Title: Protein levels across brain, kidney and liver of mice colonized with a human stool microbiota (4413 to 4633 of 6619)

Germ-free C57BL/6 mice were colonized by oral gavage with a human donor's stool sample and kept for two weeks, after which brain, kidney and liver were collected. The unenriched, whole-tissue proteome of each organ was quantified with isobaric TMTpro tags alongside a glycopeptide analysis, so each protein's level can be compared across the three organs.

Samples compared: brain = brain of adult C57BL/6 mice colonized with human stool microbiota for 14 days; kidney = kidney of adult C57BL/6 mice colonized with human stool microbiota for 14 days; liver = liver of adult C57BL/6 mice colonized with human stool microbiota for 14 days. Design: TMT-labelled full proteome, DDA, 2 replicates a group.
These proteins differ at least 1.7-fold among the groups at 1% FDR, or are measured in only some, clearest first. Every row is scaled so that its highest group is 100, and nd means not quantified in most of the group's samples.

- Itih5 [Q8BJD1]; brain = 67, kidney = 100, liver = 43
- Sptlc2 [P97363]; brain = 44, kidney = 100, liver = 54
- Anxa6 [P14824]; brain = 53, kidney = 44, liver = 100
- Slc25a3 [Q8VEM8]; brain = 67, kidney = 100, liver = 43
- Acad8 [Q9D7B6]; brain = 44, kidney = 100, liver = 82
- Tbx2 [Q60707]; brain = 44, kidney = 100, liver = 92
- Mpdu1 [Q9R0Q9]; brain = 44, kidney = 72, liver = 100
- Nap1l3 [Q794H2]; brain = 100, kidney = 45, liver = 44
- Ropn1l [Q9EQ00]; brain = 44, kidney = 100, liver = 62
- Magi2 [Q9WVQ1]; brain = 100, kidney = 52, liver = 41
- Mrps5 [Q99N87]; brain = 44, kidney = 86, liver = 100
- Lrfn3 [Q8BLY3]; brain = 100, kidney = 42, liver = 69
- Pex14 [Q9R0A0]; brain = 43, kidney = 100, liver = 99
- Zcchc17 [Q9ESX4]; brain = 100, kidney = 44, liver = 45
- Gtpbp6 [Q3U6U5]; brain = 44, kidney = 86, liver = 100
- Itgal [P24063]; brain = 43, kidney = 69, liver = 100
- Gbp2 [Q9Z0E6]; brain = 44, kidney = 100, liver = 67
- Rbms2 [Q8VC70]; brain = 40, kidney = 100, liver = 68
- Tp53bp1 [P70399]; brain = 100, kidney = 52, liver = 44
- Raph1 [F2Z3U3]; brain = 100, kidney = 44, liver = 78
- Mrfap1 [Q9CQL7]; brain = 100, kidney = 42, liver = 51
- Lama3 [Q61789]; brain = 44, kidney = 100, liver = 83
- Alg5 [Q9DB25]; brain = 44, kidney = 80, liver = 100
- Chek2 [Q9Z265]; brain = 44, kidney = 100, liver = 72
- Lonp1 [Q8CGK3]; brain = 45, kidney = 100, liver = 99
- Acnat2 [Q8BGG9]; brain = 37, kidney = 100, liver = 47
- Rnf14 [Q9JI90]; brain = 100, kidney = 44, liver = 46
- Eprs1 [Q8CGC7]; brain = 44, kidney = 56, liver = 100
- Naa25 [Q8BWZ3]; brain = 51, kidney = 44, liver = 100
- Dock4 [P59764]; brain = 100, kidney = 44, liver = 46
- Reep3 [Q99KK1]; brain = 44, kidney = 65, liver = 100
- Cd55 [Q61475]; brain = 100, kidney = 64, liver = 44
- Khdrbs1 [Q60749]; brain = 100, kidney = 59, liver = 44
- Hps6 [Q8BLY7]; brain = 44, kidney = 83, liver = 100
- Taok1 [Q5F2E8]; brain = 100, kidney = 44, liver = 53
- Pgghg [Q8BP56]; brain = 44, kidney = 68, liver = 100
- Txlng [Q8BHN1]; brain = 44, kidney = 65, liver = 100
- Gpc4 [P51655]; brain = 60, kidney = 100, liver = 44
- Bcl7a [Q9CXE2]; brain = 100, kidney = 83, liver = 44
- Slc35b2 [Q91ZN5]; brain = 44, kidney = 100, liver = 86
- Lin7b [O88951]; brain = 100, kidney = 44, liver = 58
- Ptrhd1 [D3Z4S3]; brain = 100, kidney = 61, liver = 44
- Ksr2 [Q3UVC0]; brain = 100, kidney = 56, liver = 44
- Bcap31 [Q61335]; brain = 44, kidney = 93, liver = 100
- Zdbf2 [Q5SS00]; brain = 100, kidney = 45, liver = 43
- Ces1b [D3Z5G7]; brain = 40, kidney = 82, liver = 100
- Mpp7 [Q8BVD5]; brain = 44, kidney = 100, liver = 59
- Abhd18 [Q8C1A9]; brain = 44, kidney = 71, liver = 100
- Prelid3b [Q9CYY7]; brain = 44, kidney = 92, liver = 100
- Atp9a [O70228]; brain = 100, kidney = 44, liver = 51
- Oard1 [Q8R5F3]; brain = 43, kidney = 100, liver = 88
- Qsox1 [Q8BND5]; brain = 45, kidney = 100, liver = 95
- Chadl [E9Q7T7]; brain = 100, kidney = 43, liver = 65
- Pex11b [Q9Z210]; brain = 44, kidney = 100, liver = 81
- Stxbp4 [Q9WV89]; brain = 63, kidney = 100, liver = 44
- Prom1 [O54990]; brain = 100, kidney = 94, liver = 40
- Mtmr11 [Q3V1L6]; brain = 45, kidney = 100, liver = 49
- Ogfod3 [Q9D136]; brain = 44, kidney = 100, liver = 78
- Ppm1f [Q8CGA0]; brain = 100, kidney = 44, liver = 58
- Pyhin1 [Q8BV49]; brain = 42, kidney = 86, liver = 100
- Stat1 [P42225]; brain = 44, kidney = 63, liver = 100
- Rnf213 [E9Q555]; brain = 44, kidney = 77, liver = 100
- Pten [O08586]; brain = 100, kidney = 44, liver = 50
- Oga [Q9EQQ9]; brain = 100, kidney = 52, liver = 44
- H1-5 [P43276]; brain = 100, kidney = 71, liver = 44
- Ildr2 [B5TVM2]; brain = 100, kidney = 44, liver = 50
- Tor1b [Q9ER41]; brain = 45, kidney = 94, liver = 100
- Tab3 [Q571K4]; brain = 100, kidney = 45, liver = 47
- Kpna2 [P52293]; brain = 45, kidney = 46, liver = 100
- Rapgef3 [Q8VCC8]; brain = 50, kidney = 100, liver = 44
- Tecr [Q9CY27]; brain = 43, kidney = 62, liver = 100
- Pnma3 [Q8JZW8]; brain = 100, kidney = 54, liver = 44
- Nphp1 [Q9QY53]; brain = 51, kidney = 44, liver = 100
- C2cd5 [Q7TPS5]; brain = 100, kidney = 49, liver = 45
- Nherf4 [Q99MJ6]; brain = 47, kidney = 100, liver = 45
- Thsd4 [Q3UTY6]; brain = 46, kidney = 100, liver = 42
- Cask [O70589]; brain = 100, kidney = 54, liver = 44
- Cacna1i [E9Q7P2]; brain = 100, kidney = 38, liver = 38
- Pdcd2l [Q8C5N5]; brain = 44, kidney = 100, liver = 64
- Spout1 [Q3UHX9]; brain = 44, kidney = 61, liver = 100
- Pgls [Q9CQ60]; brain = 44, kidney = 69, liver = 100
- Zfp825 [A0A1Y7VK00]; brain = 33, kidney = 38, liver = 100
- Cdc42 [P60766]; brain = 100, kidney = 68, liver = 44
- P2rx7 [Q9Z1M0]; brain = 100, kidney = 43, liver = 45
- Atad2b [E9Q166]; brain = 44, kidney = 84, liver = 100
- Asph [Q8BSY0]; brain = 38, kidney = 72, liver = 100
- Clip4 [Q8CI96]; brain = 89, kidney = 100, liver = 45
- Pcbp4 [P57724]; brain = 100, kidney = 42, liver = 47
- Lmf2 [Q8C3X8]; brain = 45, kidney = 88, liver = 100
- Mrtfb [P59759]; brain = 100, kidney = 44, liver = 53
- Cinp [Q9D0V8]; brain = 44, kidney = 70, liver = 100
- Limk1 [P53668]; brain = 100, kidney = 45, liver = 48
- Coro1c [Q9WUM4]; brain = 100, kidney = 61, liver = 44
- Nufip1 [Q9QXX8]; brain = 44, kidney = 100, liver = 66
- Txndc11 [Q8K2W3]; brain = 42, kidney = 72, liver = 100
- Pdcd7 [Q9WTY1]; brain = 42, kidney = 95, liver = 100
- Erlin1 [Q91X78]; brain = 44, kidney = 100, liver = 54
- Impdh1 [P50096]; brain = 100, kidney = 44, liver = 55
- Caly [Q9DCA7]; brain = 100, kidney = 44, liver = 40
- Snx27 [Q3UHD6]; brain = 100, kidney = 62, liver = 44
- F13b [Q07968]; brain = 45, kidney = 96, liver = 100
- Cox14 [Q8BH51]; brain = 45, kidney = 100, liver = 46
- Cd84 [Q18PI6]; brain = 45, kidney = 48, liver = 100
- Mrpl34 [Q99N91]; brain = 45, kidney = 88, liver = 100
- Uncharacterized protein C2orf72 homolog (Q9CYS6); brain = 58, kidney = 35, liver = 100
- Ttc39b [Q8BYY4]; brain = 100, kidney = 45, liver = 91
- Abi1 [Q8CBW3]; brain = 100, kidney = 45, liver = 45
- Actb [P60710]; brain = 100, kidney = 73, liver = 44
- Dusp9 [Q7TNL7]; brain = 43, kidney = 100, liver = 47
- Cpeb3 [Q7TN99]; brain = 100, kidney = 45, liver = 47
- Lurap1 [Q9D6I9]; brain = 100, kidney = 44, liver = 73
- Phactr2 [B1AVP0]; brain = 87, kidney = 100, liver = 45
- Mfsd9 [Q8C0T7]; brain = 43, kidney = 100, liver = 42
- Slit2 [Q9R1B9]; brain = 100, kidney = 73, liver = 44
- Magee1 [Q6PCZ4]; brain = 100, kidney = 40, liver = 51
- Dhx40 [Q6PE54]; brain = 45, kidney = 80, liver = 100
- Ggct [Q9D7X8]; brain = 53, kidney = 100, liver = 41
- Nubp1 [Q9R060]; brain = 45, kidney = 84, liver = 100
- Mtnap1 [Q6PIX9]; brain = 44, kidney = 87, liver = 100
- Wnk4 [Q80UE6]; brain = 45, kidney = 100, liver = 45
- Lpp [Q8BFW7]; brain = 44, kidney = 100, liver = 73
- Etv4 [P28322]; brain = 100, kidney = 47, liver = 45
- Strn4 [P58404]; brain = 100, kidney = 46, liver = 45
- Skp1 [Q9WTX5]; brain = 100, kidney = 45, liver = 48
- Gramd1b [Q80TI0]; brain = 95, kidney = 100, liver = 45
- Fam120b [Q6RI63]; brain = 100, kidney = 45, liver = 48
- Rsu1 [Q01730]; brain = 41, kidney = 100, liver = 88
- Colgalt2 [Q6NVG7]; brain = 45, kidney = 75, liver = 100
- Adipoq [Q60994]; brain = 42, kidney = 100, liver = 65
- Mvd [Q99JF5]; brain = 42, kidney = 89, liver = 100
- Ptgs1 [P22437]; brain = 45, kidney = 95, liver = 100
- Alox15 [P39654]; brain = 37, kidney = 100, liver = 62
- Ncf4 [P97369]; brain = 45, kidney = 75, liver = 100
- Eif1ad19 [F6YNI8]; brain = 42, kidney = 40, liver = 100
- Pak6 [Q3ULB5]; brain = 100, kidney = 54, liver = 45
- Vcl [Q64727]; brain = 45, kidney = 100, liver = 77
- Msl1 [Q6PDM1]; brain = 100, kidney = 45, liver = 49
- Bccip [Q9CWI3]; brain = 45, kidney = 75, liver = 100
- Amd2 [D3Z6H8]; brain = 100, kidney = 43, liver = 51
- Rasa2 [P58069]; brain = 100, kidney = 93, liver = 45
- Epha3 [P29319]; brain = 100, kidney = 50, liver = 45
- Txnrd3 [Q99MD6]; brain = 45, kidney = 100, liver = 50
- Pcdhgb6 [Q91XX4]; brain = 100, kidney = 45, liver = 63
- Uty [P79457]; brain = 100, kidney = 40, liver = 90
- Rab10 [P61027]; brain = 100, kidney = 50, liver = 45
- Hdhd5 [Q91WM2]; brain = 45, kidney = 93, liver = 100
- Cygb [Q9CX80]; brain = 100, kidney = 46, liver = 45
- Eif5a [P63242]; brain = 45, kidney = 67, liver = 100
- Fam13c [Q9DBR2]; brain = 100, kidney = 45, liver = 49
- Vamp4 [O70480]; brain = 100, kidney = 50, liver = 45
- Cetn3 [O35648]; brain = 45, kidney = 100, liver = 97
- Mrpl16 [Q99N93]; brain = 45, kidney = 100, liver = 93
- Copb2 [O55029]; brain = 45, kidney = 88, liver = 100
- Nfatc2 [Q60591]; brain = 81, kidney = 100, liver = 42
- Mcub [Q810S1]; brain = 100, kidney = 46, liver = 46
- Fnbp1l [Q8K012]; brain = 100, kidney = 85, liver = 45
- Chd1l [Q9CXF7]; brain = 45, kidney = 73, liver = 100
- Hes1 [P35428]; brain = 45, kidney = 100, liver = 82
- Pnoc [Q64387]; brain = 100, kidney = 42, liver = 76
- Mrpl49 [Q9CQ40]; brain = 45, kidney = 100, liver = 89
- Zfr2 [E9Q5M4]; brain = 100, kidney = 46, liver = 46
- Pwwp2a [Q69Z61]; brain = 38, kidney = 100, liver = 91
- Tacc2 [Q9JJG0]; brain = 100, kidney = 87, liver = 45
- Tgfb1i1 [Q62219]; brain = 45, kidney = 100, liver = 48
- Elmo1 [Q8BPU7]; brain = 100, kidney = 52, liver = 45
- Pbxip1 [Q3TVI8]; brain = 100, kidney = 79, liver = 41
- Nop16 [Q9CPT5]; brain = 45, kidney = 62, liver = 100
- Zbtb44 [Q8R0A2]; brain = 51, kidney = 45, liver = 100
- Colec10 [Q8CF98]; brain = 43, kidney = 43, liver = 100
- Sra1 [Q80VJ2]; brain = 45, kidney = 60, liver = 100
- B3gat1 [Q9CW73]; brain = 100, kidney = 45, liver = 89
- Albfm1 [F8VQ07]; brain = 45, kidney = 78, liver = 100
- Pf4 [Q9Z126]; brain = 43, kidney = 96, liver = 100
- Suclg1 [Q9WUM5]; brain = 44, kidney = 100, liver = 73
- Heatr3 [Q8BQM4]; brain = 45, kidney = 66, liver = 100
- Ubtd2 [Q6PGH0]; brain = 100, kidney = 40, liver = 71
- Col4a2 [P08122]; brain = 37, kidney = 100, liver = 43
- Hdhd3 [Q9CYW4]; brain = 44, kidney = 47, liver = 100
- Coq5 [Q9CXI0]; brain = 45, kidney = 100, liver = 71
- Rtn4ip1 [Q924D0]; brain = 45, kidney = 100, liver = 65
- Uncharacterized protein FLJ45252 homolog (Q6PIU9); brain = 45, kidney = 100, liver = 55
- Tmcc1 [Q69ZZ6]; brain = 100, kidney = 45, liver = 79
- Epb41 [P48193]; brain = 44, kidney = 100, liver = 62
- Elf1 [Q60775]; brain = 44, kidney = 100, liver = 82
- Ppfibp2 [O35711]; brain = 45, kidney = 57, liver = 100
- Megf9 [Q8BH27]; brain = 100, kidney = 45, liver = 44
- Gnl1 [P36916]; brain = 100, kidney = 55, liver = 44
- Dlat [Q8BMF4]; brain = 100, kidney = 100, liver = 46
- Ifrd2 [Q9D8U0]; brain = 45, kidney = 60, liver = 100
- Ccdc167 [Q9D162]; brain = 51, kidney = 45, liver = 100
- Vbp1 [P61759]; brain = 100, kidney = 65, liver = 45
- Phyhd1 [Q9DB26]; brain = 45, kidney = 73, liver = 100
- Adam10 [O35598]; brain = 61, kidney = 100, liver = 45
- Tbxas1 [P36423]; brain = 43, kidney = 58, liver = 100
- Epn3 [Q91W69]; brain = 45, kidney = 100, liver = 55
- Pdhx [Q8BKZ9]; brain = 100, kidney = 77, liver = 45
- Mcrip1 [Q3UGS4]; brain = 100, kidney = 46, liver = 46
- Apod [P51910]; brain = 100, kidney = 39, liver = 44
- Prkcsh [O08795]; brain = 45, kidney = 71, liver = 100
- Gpihbp1 [Q9D1N2]; brain = 44, kidney = 100, liver = 93
- Hook2 [Q7TMK6]; brain = 45, kidney = 100, liver = 73
- Dip2c [E9PWR4]; brain = 100, kidney = 48, liver = 44
- Nagpa [Q8BJ48]; brain = 44, kidney = 79, liver = 100
- Gab1 [Q9QYY0]; brain = 100, kidney = 53, liver = 45
- Fhip1a [Q505K2]; brain = 44, kidney = 100, liver = 79
- Cdc42ep5 [Q9Z0X0]; brain = 100, kidney = 40, liver = 46
- Znf414 [Q9DCK4]; brain = 100, kidney = 56, liver = 45
- Cblc [Q80XL1]; brain = 38, kidney = 96, liver = 100
- Igf2bp1 [O88477]; brain = 100, kidney = 46, liver = 38
- Speg [Q62407]; brain = 100, kidney = 45, liver = 53
- Tars3 [Q8BLY2]; brain = 100, kidney = 44, liver = 53
- Fam168a [Q8BGZ2]; brain = 100, kidney = 45, liver = 73
- Slc9a6 [A1L3P4]; brain = 100, kidney = 55, liver = 45
- Gnpat [P98192]; brain = 46, kidney = 100, liver = 51
- Bltp1 [A2AAE1]; brain = 100, kidney = 60, liver = 45
- Ccdc125 [Q5U465]; brain = 45, kidney = 65, liver = 100
- Map4 [P27546]; brain = 100, kidney = 50, liver = 46
- Arhgap10 [Q6Y5D8]; brain = 71, kidney = 100, liver = 38
- Cacnb2 [Q8CC27]; brain = 100, kidney = 34, liver = 40
- Creb3l3 [Q91XE9]; brain = 56, kidney = 43, liver = 100
- Akr1c18 [Q8K023]; brain = 32, kidney = 100, liver = 57